**Liver fatty acids in wild-type and AHR knockout male C57BL/6J mice fed TCDF**

Male wild-type and aryl hydrocarbon receptor (AHR) knockout mice on a C57BL/6J background were given 2,3,7,8-tetrachlorodibenzofuran (TCDF) or no toxicant in dough pills for five days. TCDF is a dioxin-like environmental pollutant and a potent AHR ligand, and AHR activation in the liver is known to disturb lipid metabolism. Liver lipids were extracted with methanol-chloroform and converted to fatty acid methyl esters, which were measured by gas chromatography-mass spectrometry. Comparing the two genotypes shows which responses depend on the receptor.

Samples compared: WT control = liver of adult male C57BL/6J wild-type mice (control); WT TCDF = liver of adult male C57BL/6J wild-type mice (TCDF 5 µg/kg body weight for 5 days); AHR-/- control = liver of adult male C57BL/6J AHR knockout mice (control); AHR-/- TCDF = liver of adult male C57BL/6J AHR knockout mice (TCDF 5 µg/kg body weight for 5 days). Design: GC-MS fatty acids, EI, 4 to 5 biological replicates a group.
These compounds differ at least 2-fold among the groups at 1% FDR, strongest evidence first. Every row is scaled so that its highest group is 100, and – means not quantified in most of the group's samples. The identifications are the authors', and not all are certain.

| Metabolite | WT control | WT TCDF | AHR-/- control | AHR-/- TCDF |
| --- | --- | --- | --- | --- |
| FA 20:5 | 21 | 100 | 17 | 13 |
| FA 20:3 | 43 | 100 | 38 | 37 |
| FA 18:1 | 61 | 100 | 48 | 43 |
| FA 20:0 | 100 | 58 | 64 | 35 |
| FA 22:1 | 64 | 100 | 38 | 45 |
| FA 20:1 | 49 | 100 | 40 | 42 |

Eicosapentaenoic acid (20:5), a 20:3 species, oleic-type 18:1, and the monounsaturated 20:1 and 22:1 acids are all highest in TCDF-treated wild-type liver. Knockout livers, treated or not, stay at or below wild-type control levels for these, which suggests the rise depends on AHR. Arachidic acid (20:0) goes the other way and is highest in untreated wild-type liver.